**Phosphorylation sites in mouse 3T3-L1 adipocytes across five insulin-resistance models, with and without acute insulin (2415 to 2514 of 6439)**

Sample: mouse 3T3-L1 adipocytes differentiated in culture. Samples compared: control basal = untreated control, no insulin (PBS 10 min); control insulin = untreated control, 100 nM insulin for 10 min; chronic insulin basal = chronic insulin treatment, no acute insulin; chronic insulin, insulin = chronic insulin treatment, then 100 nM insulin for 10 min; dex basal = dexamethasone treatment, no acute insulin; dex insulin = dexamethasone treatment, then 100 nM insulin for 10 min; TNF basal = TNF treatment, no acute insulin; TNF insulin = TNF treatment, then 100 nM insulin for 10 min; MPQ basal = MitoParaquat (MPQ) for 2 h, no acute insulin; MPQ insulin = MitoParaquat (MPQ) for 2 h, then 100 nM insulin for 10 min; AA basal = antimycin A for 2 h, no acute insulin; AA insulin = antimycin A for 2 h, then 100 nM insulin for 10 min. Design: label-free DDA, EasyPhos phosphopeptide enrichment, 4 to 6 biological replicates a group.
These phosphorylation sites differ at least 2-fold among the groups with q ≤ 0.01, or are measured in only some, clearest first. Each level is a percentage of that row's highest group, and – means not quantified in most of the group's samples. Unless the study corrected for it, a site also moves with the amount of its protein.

| symbol | residue | accession | description | control basal | control insulin | chronic insulin basal | chronic insulin, insulin | dex basal | dex insulin | TNF basal | TNF insulin | MPQ basal | MPQ insulin | AA basal | AA insulin |
| --- | --- | --- | --- | --- | --- | --- | --- | --- | --- | --- | --- | --- | --- | --- | --- |
| Sik2 | S534 | Q8CFH6 | Serine/threonine-protein kinase SIK2 | 100 | 39 | 30 | 18 | 82 | 53 | 57 | 33 | 76 | 45 | 48 | 36 |
| Son | S1977 | Q9QX47 | Protein SON | 51 | 40 | 31 | 19 | 100 | 80 | 40 | 28 | 56 | 45 | 55 | 55 |
| Srrm2 | S531 and/or S533 | Q8BTI8 | Serine/arginine repetitive matrix protein 2 | 40 | 33 | 36 | 24 | 100 | 66 | 29 | 20 | 44 | 32 | 55 | 53 |
| Tns2 | S102 | Q8CGB6 | Tensin-2 | 60 | 51 | 22 | 19 | 89 | 100 | 29 | 39 | 38 | 31 | 47 | 56 |
| Snx5 | S30 | Q9D8U8 | Sorting nexin-5 | 10 | 66 | 12 | 40 | 14 | 100 | 21 | 78 | 11 | 46 | 6 | 35 |
| Usp32 | T1370 | F8VPZ3 | Ubiquitin carboxyl-terminal hydrolase 32 | 11 | – | 16 | – | 25 | 48 | 7 | – | 18 | 100 | 14 | 69 |
| Ehbp1l1 | S1444 | Q99MS7 | EH domain-binding protein 1-like protein 1 | 69 | 97 | 59 | 44 | 39 | 47 | 50 | 72 | 71 | 100 | 57 | 92 |
| Ahnak | S3253 | E9Q616 | AHNAK nucleoprotein | 40 | 75 | 47 | 81 | 36 | 29 | 43 | 90 | 51 | 100 | 43 | 67 |
| Cic | S2304 | Q924A2 | Protein capicua homolog | 34 | 52 | 23 | 76 | 29 | 100 | 31 | 77 | 18 | 87 | 33 | 85 |
| Immt | S34 | Q8CAQ8 | MICOS complex subunit Mic60 | 31 | 36 | 33 | 39 | 92 | 100 | 14 | 15 | 20 | 35 | 26 | 28 |
| Ppp2r5a | S42 | Q6PD03 | Serine/threonine-protein phosphatase 2A 56 kDa regulatory subunit alpha isoform | 89 | 100 | 81 | 81 | 36 | 56 | 48 | 49 | 84 | 87 | 49 | 49 |
| Cdk18 | S109 | Q04899 | Cyclin-dependent kinase 18 | 43 | 31 | 42 | 21 | 100 | 90 | 39 | 30 | 49 | 12 | 25 | 22 |
| Qki | S188 | Q9QYS9 | KH domain-containing RNA-binding protein QKI | 54 | 61 | 47 | 40 | 37 | 32 | 100 | 88 | 54 | 77 | 62 | 51 |
| Phf2 | S474 | Q9WTU0 | Lysine-specific demethylase PHF2 | 84 | 100 | 26 | 14 | 66 | 65 | 42 | 85 | 84 | 81 | 58 | 82 |
| Map7d2 | S357 | A2AG50 | MAP7 domain-containing protein 2 | – | – | – | – | 10 | 100 | – | – | – | – | – | – |
| Rrbp1 | S1472 | Q99PL5 | Ribosome-binding protein 1 | 71 | 77 | 65 | 74 | 41 | 44 | 93 | 100 | 54 | 76 | 53 | 57 |
| Vcan | S2586 | Q62059 | Versican core protein | 35 | 36 | 58 | 53 | 41 | 32 | 100 | 100 | 30 | 31 | 34 | 29 |
| Gprin3 | S359 | Q8BWS5 | G protein-regulated inducer of neurite outgrowth 3 | 11 | 17 | 13 | 13 | 90 | 94 | 20 | 19 | 16 | 12 | 100 | 100 |
| Vim | S56 | P20152 | Vimentin | 52 | 47 | 74 | 71 | 50 | 40 | 100 | 92 | 55 | 54 | 61 | 50 |
| Trim56 | S448 | Q80VI1 | E3 ubiquitin-protein ligase TRIM56 | 88 | 24 | 59 | 30 | 44 | 24 | 46 | 24 | 100 | 24 | 52 | 26 |
| Pnpla6 | S439 | Q3TRM4 | Patatin-like phospholipase domain-containing protein 6 | 93 | 69 | 100 | 80 | 23 | – | 96 | 73 | 99 | 99 | 96 | 64 |
| Nucks1 | S181 | Q80XU3 | Nuclear ubiquitous casein and cyclin-dependent kinase substrate 1 | 40 | 34 | 46 | 42 | 44 | 35 | 100 | 87 | 44 | 42 | 47 | 45 |
| Acly | T447 | Q91V92 | ATP-citrate synthase | 37 | 32 | 33 | 30 | 86 | 100 | 19 | 23 | 28 | 32 | – | 27 |
| Npm1 | S88 | Q61937 | Nucleophosmin | – | – | 38 | – | 34 | 26 | 100 | 77 | – | 28 | – | 15 |
| Tjp2 | S147 | Q9Z0U1 | Tight junction protein 2 | 33 | 83 | 52 | 100 | 31 | 52 | 38 | 84 | 24 | 76 | 29 | 59 |
| Tns1 | Y1058 | E9Q0S6 | Tensin-1 | 19 | 74 | 17 | 32 | 42 | 100 | 34 | 77 | 11 | 60 | 20 | 32 |
| Arid4b | S839 | A2CG63 | AT-rich interactive domain-containing protein 4B | 62 | 27 | 58 | 62 | 52 | 29 | 100 | 52 | 70 | 23 | 55 | 31 |
| Nab2 | S479 | Q61127 | NGFI-A-binding protein 2 | 43 | 47 | 94 | 100 | 38 | 51 | 54 | 52 | 39 | 41 | 38 | 35 |
| Phldb1 | S374 | Q6PDH0 | Pleckstrin homology-like domain family B member 1 | 67 | – | 78 | – | 77 | – | 100 | 11 | 91 | – | 51 | – |
| Slc2a4 | S488 | P14142 | Solute carrier family 2, facilitated glucose transporter member 4 | 65 | 55 | 31 | 27 | 57 | 52 | 29 | 36 | 56 | 45 | 87 | 100 |
| Znf423 | S616 | Q80TS5 | Zinc finger protein 423 | 88 | 100 | 55 | 16 | 19 | 19 | 41 | 27 | 97 | 76 | 82 | 70 |
| Acin1 | S206 | Q9JIX8 | Apoptotic chromatin condensation inducer in the nucleus | – | 100 | 31 | 27 | 6 | 92 | 14 | 84 | – | – | – | 90 |
| Cnnm4 | S661 | Q69ZF7 | Metal transporter CNNM4 | 51 | 98 | 53 | 55 | 42 | 62 | 28 | 66 | 44 | 92 | 55 | 100 |
| Pi4ka | S262 | E9Q3L2 | Phosphatidylinositol 4-kinase alpha | 11 | 51 | 7 | – | 39 | 100 | 13 | 11 | 40 | 67 | 40 | 99 |
| Tanc1 | S64 | Q0VGY8 | Protein TANC1 | 71 | 29 | 54 | 28 | 80 | 44 | 100 | 35 | 82 | 29 | 64 | 22 |
| Stxbp5 | S760 | Q8K400 | Syntaxin-binding protein 5 | 81 | 42 | 36 | 22 | 100 | 56 | 45 | 28 | 78 | 34 | 54 | 47 |
| Irs2 | S1138 | P81122 | Insulin receptor substrate 2 | 49 | 74 | – | – | 59 | 100 | 30 | 9 | 33 | 73 | – | 40 |
| Tnk2 | T618 | O54967 | Activated CDC42 kinase 1 | 36 | 100 | 36 | 36 | 23 | 37 | 14 | 65 | 20 | 89 | 25 | 65 |
| Snapin | S133 | Q9Z266 | SNARE-associated protein Snapin | 46 | 75 | 50 | 100 | 32 | 64 | 65 | 94 | 46 | 100 | 48 | 67 |
| Lpar1 | S341 | P61793 | Lysophosphatidic acid receptor 1 | 59 | 49 | 45 | 44 | 33 | 20 | 90 | 100 | 59 | 42 | 56 | 50 |
| Pabir2 | S23 | Q6NZE7 | PABIR family member 2 | 23 | 37 | 80 | – | – | 8 | 100 | – | – | 45 | 96 | 52 |
| Zfp36 | T84 | P22893 | mRNA decay activator protein ZFP36 | 14 | 38 | 14 | 9 | 97 | 100 | 19 | 28 | 11 | 31 | 15 | 11 |
| Ahnak | S2259 | E9Q616 | AHNAK nucleoprotein | 74 | 60 | 49 | 54 | 30 | 24 | 100 | 74 | 68 | 62 | 89 | 83 |
| Daxx | S515 | O35613 | Death domain-associated protein 6 | 43 | 93 | 37 | 38 | 59 | 73 | 69 | 100 | 50 | 84 | 54 | 74 |
| Ccdc88a | S1822 | Q5SNZ0 | Girdin | 80 | – | 52 | – | 68 | – | 100 | – | 81 | 28 | 57 | 33 |
| Zfp36 | S85 | P22893 | mRNA decay activator protein ZFP36 | 12 | 22 | 15 | 7 | 91 | 100 | 21 | 16 | 8 | 12 | 14 | 13 |
| Pdzrn3 | S775 | Q69ZS0 | E3 ubiquitin-protein ligase PDZRN3 | 67 | 61 | 47 | 45 | 30 | 33 | 100 | 91 | 57 | 62 | 60 | 53 |
| Fnbp1 | S346 | Q80TY0 | Formin-binding protein 1 | 19 | 100 | – | – | – | 49 | 5 | 55 | – | – | – | 84 |
| Ptpn12 | S670 | P35831 | Tyrosine-protein phosphatase non-receptor type 12 | 43 | 45 | 70 | 79 | 19 | 24 | 100 | 91 | 42 | 41 | 41 | 40 |
| Eif4enif1 | S373 | Q9EST3 | Eukaryotic translation initiation factor 4E transporter | 20 | 89 | 40 | 52 | 54 | 84 | 19 | 100 | 24 | 46 | 21 | 63 |
| Wnk1 | S165 | P83741 | Serine/threonine-protein kinase WNK1 | 48 | 89 | 84 | 100 | 44 | 33 | 42 | 64 | 48 | 73 | 47 | 55 |
| Erbin | S1125 | Q80TH2 | Erbin | 36 | 71 | 52 | 51 | 77 | 100 | 60 | 83 | 34 | 55 | 25 | 49 |
| Phldb2 | T570 | Q8K1N2 | Pleckstrin homology-like domain family B member 2 | 62 | 59 | 39 | 42 | 12 | 17 | 81 | 100 | 65 | 46 | 35 | 50 |
| Bag4 | S179 | Q8CI61 | BAG family molecular chaperone regulator 4 | 31 | 47 | 33 | 41 | 100 | 97 | 35 | 40 | 38 | 68 | 41 | 39 |
| Zdhhc5 | S398 | Q8VDZ4 | Palmitoyltransferase ZDHHC5 | 60 | 29 | 31 | 30 | 100 | 42 | 39 | 25 | 49 | 30 | 57 | 49 |
| Mia2 | S1228 | Q91ZV0 | Melanoma inhibitory activity protein 2 | 56 | 33 | 49 | 41 | 100 | 72 | 58 | 36 | 57 | 45 | 60 | 42 |
| Map1a | T2624 | Q9QYR6 | Microtubule-associated protein 1A | – | 31 | 56 | 100 | 15 | 20 | 54 | – | 32 | – | 83 | 62 |
| Ppp6r1 | S745 | Q7TSI3 | Serine/threonine-protein phosphatase 6 regulatory subunit 1 | 42 | 100 | 39 | 40 | 35 | 84 | 45 | 83 | 36 | 91 | 33 | 54 |
| Dop1b | S710 | Q3UHQ6 | Protein DOP1B | 43 | – | 49 | – | 21 | 18 | – | 14 | 44 | – | 95 | 100 |
| Plin1 | S425 | Q8CGN5 | Perilipin-1 | 100 | 96 | 51 | 31 | 37 | 34 | 73 | 81 | 82 | 83 | 69 | 76 |
| Map3k7 | S427 | Q62073 | Mitogen-activated protein kinase kinase kinase 7 | 80 | 35 | 73 | 41 | 67 | 36 | 75 | 30 | 100 | 24 | 69 | – |
| Tfpt | S255 | Q3U1J1 | TCF3 fusion partner homolog | 43 | 39 | 37 | 54 | 53 | 47 | 100 | 80 | 40 | 39 | 35 | 28 |
| Snap23 | T24 | O09044 | Synaptosomal-associated protein 23 | 22 | 23 | 19 | 9 | 95 | 14 | 100 | 53 | 36 | 12 | 74 | 18 |
| Hycc2 | S491 | Q8C729 | Hyccin 2 | 49 | 46 | 25 | – | 100 | 98 | 43 | 38 | 39 | 48 | 46 | 42 |
| Cabin1 | S1702 | G3X8Q1 | Calcineurin-binding protein cabin-1 | 62 | 61 | 64 | 62 | 43 | 37 | 96 | 100 | 63 | 60 | 65 | 64 |
| Map3k3 | S166 | Q61084 | Mitogen-activated protein kinase kinase kinase 3 | – | 40 | – | – | 24 | 100 | – | 32 | – | 41 | – | 26 |
| Pxn | S106 | Q8VI36 | Paxillin | – | 51 | – | 14 | – | 100 | – | 70 | – | 87 | – | 39 |
| Irs1 | S267 | P35569 | Insulin receptor substrate 1 | – | – | 10 | 34 | 5 | 50 | 14 | – | – | – | 26 | 100 |
| Hectd1 | S1572 | Q69ZR2 | E3 ubiquitin-protein ligase HECTD1 | 100 | 51 | 58 | 21 | 67 | 42 | 51 | 43 | 87 | 51 | 93 | 63 |
| Gm5157 | S117 | A0A087WRH8 | non-specific serine/threonine protein kinase | 56 | 58 | 71 | 86 | 36 | 34 | 100 | 85 | 72 | 82 | 84 | 81 |
| Ripk2 | S362 | P58801 | Receptor-interacting serine/threonine-protein kinase 2 | 27 | 16 | – | 39 | 45 | 20 | 100 | 91 | 11 | – | 17 | 9 |
| Tmem184b | S386 | Q8BG09 | Transmembrane protein 184B | 90 | 62 | 96 | 36 | 11 | 12 | 50 | 35 | 100 | 48 | 94 | 74 |
| Gsk3a | S14 | Q2NL51 | Glycogen synthase kinase-3 alpha | 41 | 100 | 40 | 79 | 24 | 93 | – | 5 | 53 | 87 | – | 44 |
| Pitpnm2 | S1263 | Q6ZPQ6 | Membrane-associated phosphatidylinositol transfer protein 2 | 75 | 71 | 37 | 16 | 100 | 49 | 50 | 32 | 79 | 57 | 35 | 67 |
| Cpsf7 | S212 | Q8BTV2 | Cleavage and polyadenylation specificity factor subunit 7 | 45 | 88 | 32 | 38 | 60 | 100 | 24 | 27 | 33 | 72 | 46 | 70 |
| Srrm2 | S1209 | Q8BTI8 | Serine/arginine repetitive matrix protein 2 | 70 | 47 | – | – | 31 | 29 | 82 | 100 | 61 | 84 | 32 | 24 |
| Cnst | S34 | Q8CBC4 | Consortin | 11 | 49 | 15 | 17 | 50 | 100 | 4 | 21 | 8 | 64 | 6 | 21 |
| Clip1 | S159 | Q922J3 | CAP-Gly domain-containing linker protein 1 | – | 33 | – | 10 | – | 37 | 6 | 60 | 4 | 100 | – | 24 |
| Dlc1 | S298 | Q9R0Z9 | Rho GTPase-activating protein 7 | 18 | 39 | – | – | 73 | 100 | 23 | 22 | 23 | 51 | 8 | – |
| Phldb1 | S553 | Q6PDH0 | Pleckstrin homology-like domain family B member 1 | 100 | 40 | 78 | 53 | 72 | 43 | 92 | 44 | 93 | 45 | 65 | 43 |
| Cic | S1644 | Q924A2 | Protein capicua homolog | 18 | 75 | 17 | 24 | 32 | 97 | 20 | 52 | – | 100 | 22 | 61 |
| Sh3bp2 | S414 | Q06649 | SH3 domain-binding protein 2 | 54 | 100 | 44 | 55 | 21 | 34 | 45 | 86 | 29 | 64 | 33 | 58 |
| Usp32 | S1361 | F8VPZ3 | Ubiquitin carboxyl-terminal hydrolase 32 | 27 | 100 | 12 | 63 | 19 | 27 | – | 81 | 22 | 74 | 11 | 37 |
| Srrm1 | T600 and/or S602 | Q52KI8 | Serine/arginine repetitive matrix protein 1 | 70 | 55 | 52 | 36 | 100 | 76 | 32 | 23 | 74 | 62 | 73 | 97 |
| Ppfibp1 | S967 | Q8C8U0 | Liprin-beta-1 | 59 | – | 86 | – | 38 | 9 | 100 | – | 54 | 36 | 61 | – |
| Jcad | S756 | Q5DTX6 | Junctional cadherin 5-associated protein | 30 | 27 | 89 | 100 | 21 | 28 | 59 | 54 | 41 | 31 | 36 | 36 |
| Eif2ak2 | S32 | Q03963 | Interferon-induced, double-stranded RNA-activated protein kinase | 41 | 45 | 64 | 76 | 24 | 23 | 100 | 86 | 42 | 37 | 42 | 42 |
| Srrm1 | S816 | Q52KI8 | Serine/arginine repetitive matrix protein 1 | 55 | 39 | 41 | 30 | 100 | 55 | 20 | 14 | 69 | 35 | 64 | 69 |
| Gpi | S237 | P06745 | Glucose-6-phosphate isomerase | 93 | 100 | 66 | 64 | 37 | 39 | 48 | 54 | 82 | 80 | 85 | 86 |
| Myo9a | S1583 | Q8C170 | Unconventional myosin-IXa | 43 | 100 | 32 | 64 | 8 | 44 | – | 64 | 20 | 65 | 29 | 75 |
| Sipa1l1 | S1197 | Q8C0T5 | Signal-induced proliferation-associated 1-like protein 1 | 68 | 27 | 100 | 57 | 49 | 24 | 93 | 45 | 76 | 28 | 63 | 31 |
| Son | S1973 and/or S1975 | Q9QX47 | Protein SON | 51 | 39 | 31 | 19 | 100 | 81 | 39 | 27 | 56 | 43 | 54 | 55 |
| Wipf2 | S267 | Q6PEV3 | WAS/WASL-interacting protein family member 2 | – | 73 | – | 41 | – | 65 | 12 | 21 | 7 | 100 | 13 | 29 |
| Sipa1l2 | S149 | Q80TE4 | Signal-induced proliferation-associated 1-like protein 2 | 58 | 100 | 58 | 88 | 36 | 51 | 47 | 71 | 48 | 87 | 35 | 63 |
| Phrf1 | T1040 | A6H619 | PHD and RING finger domain-containing protein 1 | – | – | 20 | 6 | – | 50 | – | 82 | 27 | – | – | 100 |
| Synpo | Y571 | Q8CC35 | Synaptopodin | 46 | 44 | 62 | 43 | 13 | 9 | 100 | 67 | 53 | 44 | 58 | 34 |
| Mast3 | S1215 | Q3U214 | Microtubule-associated serine/threonine-protein kinase 3 | 100 | 28 | 69 | 48 | 99 | 65 | 57 | 31 | – | 27 | 79 | 48 |
| Srrm1 | S616 | Q52KI8 | Serine/arginine repetitive matrix protein 1 | 64 | 48 | 45 | 31 | 100 | 74 | 31 | 19 | 72 | 57 | 63 | 86 |
| Wbp1l | S177 | Q8BGW2 | WW domain binding protein 1-like | 64 | 30 | 100 | 77 | 31 | 20 | 59 | 44 | 75 | 39 | 76 | 52 |
| Phldb1 | S585 | Q6PDH0 | Pleckstrin homology-like domain family B member 1 | 45 | 57 | 28 | 39 | 63 | 100 | 46 | 58 | 52 | 70 | 25 | 33 |